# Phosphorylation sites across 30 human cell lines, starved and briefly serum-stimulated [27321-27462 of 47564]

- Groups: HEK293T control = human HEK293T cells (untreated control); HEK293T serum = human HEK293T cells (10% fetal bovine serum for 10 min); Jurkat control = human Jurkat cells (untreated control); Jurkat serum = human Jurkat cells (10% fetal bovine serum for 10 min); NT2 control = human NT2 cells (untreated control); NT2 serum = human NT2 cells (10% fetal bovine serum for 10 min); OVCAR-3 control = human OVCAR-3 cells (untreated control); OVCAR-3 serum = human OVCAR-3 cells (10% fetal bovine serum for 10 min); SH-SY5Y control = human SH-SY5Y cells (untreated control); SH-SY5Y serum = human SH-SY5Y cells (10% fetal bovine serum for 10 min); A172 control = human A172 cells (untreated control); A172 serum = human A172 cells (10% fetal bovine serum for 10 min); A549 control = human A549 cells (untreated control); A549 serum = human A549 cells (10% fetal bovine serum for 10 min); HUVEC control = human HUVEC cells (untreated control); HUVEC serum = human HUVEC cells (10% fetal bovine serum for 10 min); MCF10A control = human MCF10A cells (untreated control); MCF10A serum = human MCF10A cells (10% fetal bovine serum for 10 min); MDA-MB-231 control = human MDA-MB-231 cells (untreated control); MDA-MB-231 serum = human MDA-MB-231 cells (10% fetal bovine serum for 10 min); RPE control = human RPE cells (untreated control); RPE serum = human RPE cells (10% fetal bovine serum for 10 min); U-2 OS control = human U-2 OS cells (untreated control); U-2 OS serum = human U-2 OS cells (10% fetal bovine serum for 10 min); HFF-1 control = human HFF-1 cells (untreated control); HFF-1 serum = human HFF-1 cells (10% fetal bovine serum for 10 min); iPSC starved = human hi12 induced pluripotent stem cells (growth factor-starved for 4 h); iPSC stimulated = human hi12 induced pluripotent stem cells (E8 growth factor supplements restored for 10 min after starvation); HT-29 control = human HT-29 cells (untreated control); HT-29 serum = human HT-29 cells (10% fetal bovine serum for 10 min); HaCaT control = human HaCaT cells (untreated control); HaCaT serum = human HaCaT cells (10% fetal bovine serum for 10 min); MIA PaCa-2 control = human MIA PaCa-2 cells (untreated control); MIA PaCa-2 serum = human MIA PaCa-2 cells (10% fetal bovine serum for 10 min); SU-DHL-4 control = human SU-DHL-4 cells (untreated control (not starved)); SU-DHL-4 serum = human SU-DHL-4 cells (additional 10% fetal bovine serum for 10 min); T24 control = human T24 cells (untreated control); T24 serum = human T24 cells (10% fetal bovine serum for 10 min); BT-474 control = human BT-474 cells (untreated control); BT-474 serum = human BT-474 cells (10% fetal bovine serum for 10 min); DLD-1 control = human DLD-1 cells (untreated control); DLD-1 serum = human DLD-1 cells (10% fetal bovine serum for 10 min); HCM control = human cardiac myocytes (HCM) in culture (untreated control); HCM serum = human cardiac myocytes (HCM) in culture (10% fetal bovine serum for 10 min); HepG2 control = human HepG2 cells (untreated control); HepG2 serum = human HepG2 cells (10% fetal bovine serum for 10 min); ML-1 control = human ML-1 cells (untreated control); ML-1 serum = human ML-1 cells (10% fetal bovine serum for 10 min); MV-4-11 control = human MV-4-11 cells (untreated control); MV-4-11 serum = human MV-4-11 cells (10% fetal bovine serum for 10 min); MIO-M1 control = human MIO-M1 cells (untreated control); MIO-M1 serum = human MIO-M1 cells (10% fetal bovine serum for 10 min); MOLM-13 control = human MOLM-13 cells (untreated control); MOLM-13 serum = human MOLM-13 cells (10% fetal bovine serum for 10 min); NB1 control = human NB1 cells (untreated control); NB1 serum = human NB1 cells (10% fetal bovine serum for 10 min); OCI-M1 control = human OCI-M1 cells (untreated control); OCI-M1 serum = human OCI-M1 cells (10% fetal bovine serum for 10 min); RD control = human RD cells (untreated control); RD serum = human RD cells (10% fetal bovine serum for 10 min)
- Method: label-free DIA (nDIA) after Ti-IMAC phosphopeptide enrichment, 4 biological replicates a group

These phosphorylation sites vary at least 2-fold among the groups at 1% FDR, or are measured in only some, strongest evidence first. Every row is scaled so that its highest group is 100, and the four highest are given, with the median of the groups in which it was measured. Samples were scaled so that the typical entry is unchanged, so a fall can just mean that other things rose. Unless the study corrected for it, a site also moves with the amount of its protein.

- NBAS S564 – NBAS subunit of NRZ tethering complex [A2RRP1] | MOLM-13 serum (100), MOLM-13 control (90), Jurkat serum (45), HepG2 control (33), median of 16 (21)
- MED26 S447 – Mediator of RNA polymerase II transcription subunit 26 [O95402] | SU-DHL-4 control (100), SU-DHL-4 serum (86), NT2 control (80), Jurkat control (69), median of 60 (37)
- DACH1 T578 – Dachshund homolog 1 [Q9UI36] | MOLM-13 serum (100), MOLM-13 control (94), SH-SY5Y control (7), SH-SY5Y serum (4), median of 6 (4)
- FLG Y1443 – Filaggrin [P20930] | OVCAR-3 serum (100), OVCAR-3 control (48), MDA-MB-231 control (2), MDA-MB-231 serum (<1)
- TBKBP1 S349 – TANK-binding kinase 1-binding protein 1 [A7MCY6] | OCI-M1 serum (100), HUVEC control (94), ML-1 control (78), NT2 serum (55), median of 34 (14)
- CLASP2 S370 – CLIP-associating protein 2 [O75122] | NB1 serum (100), NB1 control (99), SH-SY5Y control (92), MIO-M1 control (88), median of 60 (46)
- PTPN14 S463 – Tyrosine-protein phosphatase non-receptor type 14 [Q15678] | HUVEC control (100), A172 control (75), NT2 control (66), OVCAR-3 serum (45), median of 14 (30)
- ATXN7L1 S843 – Ataxin-7-like protein 1 [Q9ULK2] | BT-474 control (100), BT-474 serum (85), NB1 control (36), NB1 serum (35), median of 6 (35)
- CDK2 Y19 – Cyclin-dependent kinase 2 [P24941] | SU-DHL-4 control (100), SU-DHL-4 serum (97), NT2 control (90), OCI-M1 serum (83), median of 52 (62)
- NONO S209 – Non-POU domain-containing octamer-binding protein [Q15233] | MOLM-13 serum (100), MOLM-13 control (87), OCI-M1 serum (19), OCI-M1 control (18), median of 12 (12)
- TMEM192 S230 – Transmembrane protein 192 [Q8IY95] | OCI-M1 control (100), OCI-M1 serum (100), HepG2 control (80), ML-1 control (80), median of 14 (54)
- CEP170 S633 – Centrosomal protein of 170 kDa [Q5SW79] | BT-474 control (100), BT-474 serum (53), HCM serum (39), NB1 control (36), median of 36 (14)
- RMDN3 Y53 – Regulator of microtubule dynamics protein 3 [Q96TC7] | HT-29 control (100), MIO-M1 control (98), MIO-M1 serum (31), U-2 OS serum (10), median of 10 (5)
- EIF2A S528 – Eukaryotic translation initiation factor 2A [Q9BY44] | HCM serum (100), HFF-1 serum (41), MIO-M1 serum (33), U-2 OS serum (32), median of 12 (5)
- ARMC5 S118 – Armadillo repeat-containing protein 5 [Q96C12] | MV-4-11 serum (100), MV-4-11 control (82), MOLM-13 control (72), MOLM-13 serum (68), median of 8 (57)
- CAND1 S859 – Cullin-associated NEDD8-dissociated protein 1 [Q86VP6] | DLD-1 serum (100), DLD-1 control (63), MCF10A serum (54), A549 serum (52), median of 16 (32)
- ALS2 S1464 – Alsin [Q96Q42] | HFF-1 serum (100), HUVEC control (97), MCF10A control (83), MCF10A serum (79), median of 58 (37)
- BUB1 S649 – Mitotic checkpoint serine/threonine-protein kinase BUB1 [O43683] | DLD-1 control (100), iPSC stimulated (65), NT2 serum (61), DLD-1 serum (52), median of 30 (18)
- RPS6KC1 S282 – Ribosomal protein S6 kinase delta-1 [Q96S38] | NB1 serum (100), A172 control (89), A172 serum (87), NB1 control (82), median of 60 (38)
- MRPS17 S128 – Small ribosomal subunit protein uS17m [Q9Y2R5] | MV-4-11 serum (100), HepG2 control (90), HEK293T control (87), HEK293T serum (85), median of 18 (30)
- CDCA2 Y135 – Cell division cycle-associated protein 2 [Q69YH5] | MOLM-13 serum (100), OCI-M1 serum (77), OCI-M1 control (72), iPSC stimulated (64), median of 34 (12)
- BBX S183 – HMG box transcription factor BBX [Q8WY36] | U-2 OS serum (100), HEK293T serum (92), HEK293T control (68), HCM serum (36), median of 14 (23)
- SPAG9 T177 – C-Jun-amino-terminal kinase-interacting protein 4 [O60271] | MDA-MB-231 serum (100), RD serum (90), MDA-MB-231 control (79), RD control (65), median of 24 (18)
- RNFT2 S18 – E3 ubiquitin-protein ligase RNFT2 [Q96EX2] | NB1 serum (100), SU-DHL-4 control (85), NB1 control (71), HT-29 serum (61), median of 22 (20)
- EIF3G S264 – Eukaryotic translation initiation factor 3 subunit G [O75821] | HEK293T serum (100), OCI-M1 control (97), OCI-M1 serum (87), HEK293T control (79), median of 60 (42)
- ARHGEF35 S184 – Rho guanine nucleotide exchange factor 35 [A5YM69] | iPSC stimulated (100), MCF10A serum (57), DLD-1 serum (38), DLD-1 control (37), median of 14 (21)
- CDH15 S801 – Cadherin-15 [P55291] | RD serum (100), RD control (95), MIA PaCa-2 control (2), MIA PaCa-2 serum (1)
- LARP7 T338 – La-related protein 7 [Q4G0J3] | SU-DHL-4 serum (100), SU-DHL-4 control (73), HaCaT control (47), HaCaT serum (40), median of 10 (10)
- ATM S367 – Serine-protein kinase ATM [Q13315] | MV-4-11 serum (100), MV-4-11 control (97), RD serum (83), RD control (82), median of 18 (20)
- ARHGAP23 S1230 – Rho GTPase-activating protein 23 [Q9P227] | HaCaT serum (100), HT-29 control (48), HT-29 serum (44), A172 control (11), median of 12 (3)
- RIMBP3C S314 – RIMS-binding protein 3C [A6NJZ7] | Jurkat serum (100), Jurkat control (97), RD control (16), NT2 control (3), median of 6 (3)
- FMN1 S525 – Formin-1 [Q68DA7] | NB1 control (100), NB1 serum (86), MIO-M1 serum (5), MIO-M1 control (1)
- ZFYVE16 S635 – Zinc finger FYVE domain-containing protein 16 [Q7Z3T8] | HCM control (100), OVCAR-3 serum (97), HFF-1 serum (70), U-2 OS serum (53), median of 16 (29)
- GPCPD1 S175 – Glycerophosphocholine phosphodiesterase GPCPD1 [Q9NPB8] | MV-4-11 control (100), MOLM-13 serum (47), MOLM-13 control (40), MV-4-11 serum (26), median of 10 (14)
- N4BP3 S25 – NEDD4-binding protein 3 [O15049] | iPSC starved (100), iPSC stimulated (95), NT2 control (82), NT2 serum (61), median of 6 (61)
- ARFIP1 S44 – Arfaptin-1 [P53367] | BT-474 serum (100), BT-474 control (80), OVCAR-3 control (71), NB1 control (61), median of 14 (29)
- SUMO1 S61 – Small ubiquitin-related modifier 1 [P63165] | ML-1 control (100), MOLM-13 control (94), MOLM-13 serum (85), ML-1 serum (60), median of 14 (10)
- THRAP3 T487 – Thyroid hormone receptor-associated protein 3 [Q9Y2W1] | NT2 serum (100), MIA PaCa-2 serum (85), DLD-1 serum (85), U-2 OS serum (68), median of 46 (31)
- SDK2 S2086 – Protein sidekick-2 [Q58EX2] | HEK293T serum (100), HEK293T control (65), U-2 OS serum (22), U-2 OS control (10), median of 6 (10)
- CELSR1 S2737 – Cadherin EGF LAG seven-pass G-type receptor 1 [Q9NYQ6] | ML-1 control (100), RPE serum (95), MIO-M1 serum (66), OVCAR-3 control (27), median of 8 (22)
- MAP4K5 S400 – Mitogen-activated protein kinase kinase kinase kinase 5 [Q9Y4K4] | T24 serum (100), OVCAR-3 serum (37), MCF10A serum (10), OVCAR-3 control (<1), median of 6 (<1)
- S100A14 S83 – Protein S100-A14 [Q9HCY8] | MCF10A serum (100), MCF10A control (73), HaCaT control (41), HaCaT serum (36), median of 8 (23)
- LPP S609 – Lipoma-preferred partner [Q93052] | HFF-1 serum (100), OVCAR-3 serum (58), OVCAR-3 control (47), MIO-M1 serum (28), median of 6 (28)
- ATRX S598 – Transcriptional regulator ATRX [P46100] | A549 control (100), SH-SY5Y control (95), A549 serum (91), SH-SY5Y serum (86), median of 58 (48)
- HYCC1 S376 – Hyccin [Q9BYI3] | MV-4-11 serum (100), MV-4-11 control (95), MOLM-13 serum (65), MOLM-13 control (55), median of 24 (7)
- BCL7C S100 – B-cell CLL/lymphoma 7 protein family member C [Q8WUZ0] | A172 serum (100), MV-4-11 serum (93), U-2 OS serum (90), MV-4-11 control (64), median of 24 (30)
- LUZP1 S638 – Leucine zipper protein 1 [Q86V48] | HaCaT control (100), HaCaT serum (89), T24 control (6), T24 serum (<1), median of 6 (<1)
- CSF2RB S601 – Cytokine receptor common subunit beta [P32927] | SU-DHL-4 control (100), SU-DHL-4 serum (76), OCI-M1 control (37), OCI-M1 serum (33), median of 6 (33)
- CRYBG2 S593 – Beta/gamma crystallin domain-containing protein 2 [Q8N1P7] | DLD-1 serum (100), DLD-1 control (97), HaCaT control (63), HaCaT serum (60), median of 12 (34)
- MAML2 S491 – Mastermind-like protein 2 [Q8IZL2] | HFF-1 control (100), HCM control (84), HaCaT control (44), T24 control (31), median of 8 (6)
- GLI2 S1014 – Zinc finger protein GLI2 [P10070] | HCM control (100), NT2 control (92), HFF-1 control (75), HCM serum (71), median of 20 (28)
- PRDM15 T183 – PR domain zinc finger protein 15 [P57071] | SU-DHL-4 serum (100), SU-DHL-4 control (88), HepG2 control (87), HepG2 serum (62), median of 20 (29)
- TOPBP1 S1138 – DNA topoisomerase 2-binding protein 1 [Q92547] | U-2 OS serum (100), U-2 OS control (77), RD serum (66), RD control (38), median of 16 (6)
- BRMS1 S58 – Breast cancer metastasis-suppressor 1 [Q9HCU9] | SU-DHL-4 serum (100), MOLM-13 serum (42), MOLM-13 control (42), SU-DHL-4 control (33), median of 14 (8)
- SARG S21 – Specifically androgen-regulated gene protein [Q9BW04] | HaCaT control (100), HT-29 control (94), HT-29 serum (92), MCF10A control (89), median of 10 (42)
- MECP2 S53 – Methyl-CpG-binding protein 2 [P51608] | SU-DHL-4 control (100), SU-DHL-4 serum (100), MIA PaCa-2 control (95), MIA PaCa-2 serum (93), median of 22 (12)
- EDC4 S585 – Enhancer of mRNA-decapping protein 4 [Q6P2E9] | MV-4-11 serum (100), MV-4-11 control (94), HepG2 control (30), MIO-M1 control (24), median of 18 (12)
- AGRN T2067 – Agrin [O00468] | MV-4-11 serum (100), MV-4-11 control (90), OVCAR-3 serum (9), MOLM-13 serum (9), median of 8 (8)
- NBEAL1 S2682 – Neurobeachin-like protein 1 [Q6ZS30] | OVCAR-3 serum (100), MCF10A serum (82), MCF10A control (80), OVCAR-3 control (71), median of 26 (22)
- PTPN6 T16 – Tyrosine-protein phosphatase non-receptor type 6 [P29350] | MOLM-13 serum (100), MOLM-13 control (86), MV-4-11 control (55), MV-4-11 serum (44), median of 8 (11)
- PTPN6 Y306 – Tyrosine-protein phosphatase non-receptor type 6 [P29350] | Jurkat serum (100), SU-DHL-4 control (91), Jurkat control (67), SU-DHL-4 serum (54), median of 8 (24)
- HSCB S27 – Iron-sulfur cluster co-chaperone protein HscB [Q8IWL3] | OVCAR-3 serum (100), OVCAR-3 control (92), iPSC stimulated (33), iPSC starved (30), median of 14 (5)
- NFIA S333 – Nuclear factor 1 A-type [Q12857] | BT-474 control (100), BT-474 serum (94), MCF10A control (78), OVCAR-3 control (73), median of 20 (34)
- SRRM1 S616 – Serine/arginine repetitive matrix protein 1 [Q8IYB3] | SU-DHL-4 control (100), SU-DHL-4 serum (91), NT2 control (67), Jurkat control (66), median of 60 (34)
- IRX2 S297 – Iroquois-class homeodomain protein IRX-2 [Q9BZI1] | BT-474 serum (100), MCF10A serum (87), BT-474 control (67), MCF10A control (31), median of 12 (16)
- CHD8 S2046 – Chromodomain-helicase-DNA-binding protein 8 [Q9HCK8] | HepG2 serum (100), HepG2 control (91), HEK293T control (86), NT2 control (85), median of 60 (55)
- LIME1 S61 – Lck-interacting transmembrane adapter 1 [Q9H400] | HT-29 control (100), HT-29 serum (60), A172 control (7), A172 serum (4), median of 6 (4)
- SUPT5H S671 – Transcription elongation factor SPT5 [O00267] | HepG2 control (100), HepG2 serum (91), T24 control (84), SU-DHL-4 control (81), median of 60 (43)
- EPS15 S814 – Epidermal growth factor receptor substrate 15 [P42566] | HCM serum (100), HCM control (87), HFF-1 serum (79), HUVEC control (76), median of 60 (33)
- DLK1 S355 – Protein delta homolog 1 [P80370] | HepG2 control (100), HepG2 serum (97), SH-SY5Y control (50), SH-SY5Y serum (49), median of 6 (49)
- HDAC4 S58 – Histone deacetylase 4 [P56524] | HCM control (100), BT-474 control (70), RD control (40), HCM serum (37), median of 8 (21)
- DLGAP5 T326 – Disks large-associated protein 5 [Q15398] | OVCAR-3 serum (100), OVCAR-3 control (98), iPSC starved (29), iPSC stimulated (23), median of 18 (12)
- NUMA1 S200 – Nuclear mitotic apparatus protein 1 [Q14980] | OCI-M1 control (100), OCI-M1 serum (99), iPSC stimulated (40), iPSC starved (40), median of 12 (20)
- BIN1 T348 – Myc box-dependent-interacting protein 1 [O00499] | NB1 control (100), NB1 serum (37), DLD-1 control (32), A172 control (32), median of 8 (12)
- SPEN T1219 – Msx2-interacting protein [Q96T58] | MV-4-11 control (100), OVCAR-3 serum (79), MV-4-11 serum (77), OVCAR-3 control (62), median of 24 (15)
- TCF4 S515 – Transcription factor 4 [P15884] | SH-SY5Y serum (100), OCI-M1 control (24), iPSC stimulated (22), OCI-M1 serum (18), median of 18 (4)
- CHD1 S1677 – Chromodomain-helicase-DNA-binding protein 1 [O14646] | MIA PaCa-2 serum (100), Jurkat control (100), MIA PaCa-2 control (93), Jurkat serum (87), median of 60 (54)
- MAGI3 S991 – Membrane-associated guanylate kinase, WW and PDZ domain-containing protein 3 [Q5TCQ9] | U-2 OS serum (100), U-2 OS control (89), HEK293T serum (67), OVCAR-3 serum (62), median of 28 (27)
- TMPO T26 – Lamina-associated polypeptide 2, isoform alpha [P42166] | T24 control (100), T24 serum (71), RD serum (46), DLD-1 control (42), median of 26 (18)
- ABL2 S997 – Tyrosine-protein kinase ABL2 [P42684] | ML-1 control (100), HepG2 serum (77), HepG2 control (68), RD control (46), median of 22 (28)
- MDC1 T659 – Mediator of DNA damage checkpoint protein 1 [Q14676] | RD serum (100), RD control (84), MIO-M1 serum (53), OCI-M1 control (49), median of 16 (24)
- AHNAK2 S1693 – Protein AHNAK2 [Q8IVF2] | MCF10A serum (100), MCF10A control (27), HaCaT serum (23), RPE serum (9), median of 8 (8)
- XRN2 S487 – 5'-3' exoribonuclease 2 [Q9H0D6] | A549 control (100), A549 serum (86), T24 control (68), ML-1 serum (65), median of 60 (36)
- AKAP13 S650 – A-kinase anchor protein 13 [Q12802] | SU-DHL-4 serum (100), SU-DHL-4 control (97), HaCaT control (60), HaCaT serum (45), median of 10 (38)
- PIP5K1B S421 – Phosphatidylinositol 4-phosphate 5-kinase type-1 beta [O14986] | HepG2 control (100), OCI-M1 serum (88), OCI-M1 control (83), DLD-1 control (76), median of 14 (61)
- NUP153 S257 – Nuclear pore complex protein Nup153 [P49790] | iPSC starved (100), iPSC stimulated (99), HEK293T control (89), NT2 control (88), median of 58 (60)
- PSMD12 S49 – 26S proteasome non-ATPase regulatory subunit 12 [O00232] | A172 control (100), ML-1 control (60), A172 serum (54), MIO-M1 control (42), median of 16 (21)
- AIFM1 S100 – Apoptosis-inducing factor 1, mitochondrial [O95831] | MIA PaCa-2 control (100), MIA PaCa-2 serum (74), HepG2 control (49), HepG2 serum (43), median of 16 (7)
- TRIM28 S440 – Transcription intermediary factor 1-beta [Q13263] | iPSC stimulated (100), iPSC starved (65), OCI-M1 control (36), NT2 serum (31), median of 14 (12)
- PPP1CA T320 – Serine/threonine-protein phosphatase PP1-alpha catalytic subunit [P62136] | BT-474 control (100), BT-474 serum (98), T24 control (93), SU-DHL-4 control (72), median of 60 (36)
- TRIM41 T439 – E3 ubiquitin-protein ligase TRIM41 [Q8WV44] | Jurkat control (100), HEK293T control (62), Jurkat serum (62), MIA PaCa-2 control (61), median of 28 (19)
- ZNF521 T390 – Zinc finger protein 521 [Q96K83] | HCM control (100), HCM serum (93), RD serum (39), RD control (37), median of 16 (11)
- TERF2IP S179 – Telomeric repeat-binding factor 2-interacting protein 1 [Q9NYB0] | SU-DHL-4 control (100), SU-DHL-4 serum (85), MOLM-13 control (9), MOLM-13 serum (8), median of 6 (8)
- EXPH5 S948 – Exophilin-5 [Q8NEV8] | HaCaT control (100), OVCAR-3 control (48), BT-474 control (48), OVCAR-3 serum (42), median of 10 (27)
- TSC1 T1047 – Hamartin [Q92574] | iPSC starved (100), iPSC stimulated (84), OVCAR-3 control (49), OVCAR-3 serum (44), median of 20 (21)
- PLCL1 S47 – Inactive phospholipase C-like protein 1 [Q15111] | HCM serum (100), HCM control (91), HUVEC control (33), HUVEC serum (21), median of 8 (20)
- LMO7 S969 – LIM domain only protein 7 [Q8WWI1] | HFF-1 serum (100), HFF-1 control (86), A172 control (29), A172 serum (26), median of 6 (26)
- ZFC3H1 S949 – Zinc finger C3H1 domain-containing protein [O60293] | SU-DHL-4 control (100), SU-DHL-4 serum (96), T24 control (82), MIA PaCa-2 serum (77), median of 60 (50)
- KLRG2 S204 – Killer cell lectin-like receptor subfamily G member 2 [A4D1S0] | OVCAR-3 control (100), OVCAR-3 serum (56), NT2 serum (40), BT-474 control (29), median of 10 (11)
- CHD8 S2519 – Chromodomain-helicase-DNA-binding protein 8 [Q9HCK8] | SH-SY5Y control (100), OCI-M1 control (97), HEK293T control (96), OCI-M1 serum (93), median of 60 (44)
- CNNM3 T665 – Metal transporter CNNM3 [Q8NE01] | DLD-1 serum (100), ML-1 control (97), HEK293T serum (88), HEK293T control (76), median of 22 (41)
- SPICE1 S819 – Spindle and centriole-associated protein 1 [Q8N0Z3] | OVCAR-3 control (100), Jurkat serum (87), T24 serum (87), T24 control (78), median of 12 (67)
- BDP1 S2471 – Transcription factor TFIIIB component B'' homolog [A6H8Y1] | DLD-1 serum (100), DLD-1 control (94), BT-474 control (83), HEK293T serum (60), median of 32 (22)
- TRIM56 S369 – E3 ubiquitin-protein ligase TRIM56 [Q9BRZ2] | HFF-1 serum (100), HCM control (53), HT-29 serum (39), HFF-1 control (37), median of 12 (3)
- ARHGAP24 S437 – Rho GTPase-activating protein 24 [Q8N264] | HCM serum (100), HCM control (93), MIO-M1 serum (54), HFF-1 serum (31), median of 10 (20)
- HUWE1 S3122 – E3 ubiquitin-protein ligase HUWE1 [Q7Z6Z7] | OVCAR-3 control (100), MIA PaCa-2 serum (82), NB1 control (79), iPSC stimulated (78), median of 58 (36)
- CAMSAP3 S585 – Calmodulin-regulated spectrin-associated protein 3 [Q9P1Y5] | BT-474 serum (100), HepG2 serum (76), iPSC starved (60), iPSC stimulated (54), median of 10 (43)
- DGKQ S376 – Diacylglycerol kinase theta [P52824] | MV-4-11 serum (100), MV-4-11 control (95), DLD-1 serum (55), ML-1 serum (46), median of 20 (34)
- KCTD3 S711 – BTB/POZ domain-containing protein KCTD3 [Q9Y597] | NT2 control (100), HaCaT control (88), HEK293T control (54), HaCaT serum (42), median of 18 (13)
- HCAR2 S328 – Hydroxycarboxylic acid receptor 2 [Q8TDS4] | HaCaT serum (100), HaCaT control (80), MCF10A control (4), MCF10A serum (2)
- SARG S487 – Specifically androgen-regulated gene protein [Q9BW04] | HaCaT serum (100), HaCaT control (51), HT-29 serum (28), HT-29 control (23), median of 8 (20)
- RASAL2 S70 – Ras GTPase-activating protein nGAP [Q9UJF2] | ML-1 control (100), OVCAR-3 control (97), OVCAR-3 serum (83), SH-SY5Y control (64), median of 22 (17)
- NSD1 S2334 – Histone-lysine N-methyltransferase, H3 lysine-36 specific [Q96L73] | BT-474 serum (100), MIA PaCa-2 control (91), SU-DHL-4 control (73), BT-474 control (63), median of 34 (28)
- WASHC2A S836 – WASH complex subunit 2A [Q641Q2] | MCF10A serum (100), ML-1 serum (74), T24 serum (63), DLD-1 serum (53), median of 14 (5)
- CHD8 Y2041 – Chromodomain-helicase-DNA-binding protein 8 [Q9HCK8] | A172 serum (100), SU-DHL-4 control (75), A172 control (70), SH-SY5Y serum (39), median of 14 (18)
- IRS4 S817 – Insulin receptor substrate 4 [O14654] | HEK293T serum (100), HEK293T control (35), iPSC starved (1), iPSC stimulated (<1)
- KCNN4 S178 – Intermediate conductance calcium-activated potassium channel protein 4 [O15554] | MCF10A control (100), MCF10A serum (55), MV-4-11 serum (22), MV-4-11 control (22), median of 12 (10)
- MICAL3 T1188 – [F-actin]-monooxygenase MICAL3 [Q7RTP6] | A172 control (100), iPSC stimulated (72), A549 serum (64), iPSC starved (62), median of 30 (31)
- FNBP4 T172 – Formin-binding protein 4 [Q8N3X1] | SU-DHL-4 serum (100), iPSC stimulated (77), A549 control (57), U-2 OS control (54), median of 24 (21)
- CIRBP S14 – Cold-inducible RNA-binding protein [Q14011] | BT-474 serum (100), BT-474 control (84), HCM serum (59), OCI-M1 control (56), median of 20 (21)
- LIMD1 S243 – LIM domain-containing protein 1 [Q9UGP4] | HEK293T control (100), BT-474 serum (99), BT-474 control (80), MDA-MB-231 serum (78), median of 20 (55)
- PLEKHN1 S493 – Pleckstrin homology domain-containing family N member 1 [Q494U1] | T24 control (100), A549 serum (95), DLD-1 control (58), A549 control (53), median of 14 (33)
- PNMA5 S133 – Paraneoplastic antigen-like protein 5 [Q96PV4] | RD serum (100), RD control (99), HCM control (2), HCM serum (<1)
- FRY T940 – Protein furry homolog [Q5TBA9] | MV-4-11 serum (100), MV-4-11 control (89), MOLM-13 serum (80), MOLM-13 control (61), median of 10 (24)
- RANBP2 S1520 – E3 SUMO-protein ligase RanBP2 [P49792] | iPSC starved (100), HEK293T serum (99), RD control (55), BT-474 serum (45), median of 22 (17)
- ESRRA S26 – Steroid hormone receptor ERR1 [P11474] | OCI-M1 control (100), HepG2 control (82), HepG2 serum (57), OCI-M1 serum (<1)
- PRPF38A S216 – Pre-mRNA-splicing factor 38A [Q8NAV1] | SU-DHL-4 serum (100), SU-DHL-4 control (84), HEK293T serum (14), HEK293T control (<1)
- PAK1 S149 – Serine/threonine-protein kinase PAK 1 [Q13153] | OVCAR-3 serum (100), OVCAR-3 control (99), iPSC starved (57), NT2 control (57), median of 12 (19)
- UBN1 S764 – Ubinuclein-1 [Q9NPG3] | HaCaT control (100), U-2 OS control (80), U-2 OS serum (51), T24 control (34), median of 12 (16)
- RUFY3 T5 – Protein RUFY3 [Q7L099] | NB1 serum (100), NB1 control (93), SH-SY5Y control (15), SH-SY5Y serum (11), median of 12 (5)
- CHAMP1 S653 – Chromosome alignment-maintaining phosphoprotein 1 [Q96JM3] | U-2 OS serum (100), U-2 OS control (59), MOLM-13 control (52), MOLM-13 serum (37), median of 20 (7)
- FLG S2223 – Filaggrin [P20930] | OVCAR-3 serum (100), OVCAR-3 control (82), HaCaT control (1), HaCaT serum (<1)
- MYO18A S1518 – Unconventional myosin-XVIIIa [Q92614] | SU-DHL-4 serum (100), DLD-1 serum (99), MOLM-13 control (71), MOLM-13 serum (71), median of 18 (9)
- RPL15 S97 – Large ribosomal subunit protein eL15 [P61313] | HT-29 control (100), HT-29 serum (99), MIA PaCa-2 serum (93), MIA PaCa-2 control (88), median of 12 (78)
- SRRM2 S1081 – Serine/arginine repetitive matrix protein 2 [Q9UQ35] | SU-DHL-4 serum (100), SU-DHL-4 control (82), HEK293T control (48), SH-SY5Y control (42), median of 16 (23)
- INO80B S351 – INO80 complex subunit B [Q9C086] | HT-29 control (100), HaCaT control (99), HT-29 serum (98), A549 control (89), median of 60 (49)
- PHC1 S664 – Polyhomeotic-like protein 1 [P78364] | HT-29 serum (100), HT-29 control (78), SU-DHL-4 serum (62), SH-SY5Y control (62), median of 24 (18)
- ATRX S1980 – Transcriptional regulator ATRX [P46100] | T24 serum (100), SH-SY5Y serum (64), HaCaT serum (51), T24 control (31), median of 12 (12)
- DEF6 S590 – Differentially expressed in FDCP 6 homolog [Q9H4E7] | Jurkat control (100), Jurkat serum (97), MOLM-13 serum (52), MOLM-13 control (48), median of 12 (15)
- HSPB6 S23 – Heat shock protein beta-6 [O14558] | HCM serum (100), HFF-1 serum (12), HFF-1 control (<1), HCM control (<1)
- OSBPL6 S35 – Oxysterol-binding protein-related protein 6 [Q9BZF3] | HCM control (100), HCM serum (97), MIO-M1 serum (76), MCF10A serum (38), median of 22 (8)
- AKAP9 S2748 – A-kinase anchor protein 9 [Q99996] | NT2 control (100), NT2 serum (33), RPE serum (<1), RPE control (<1)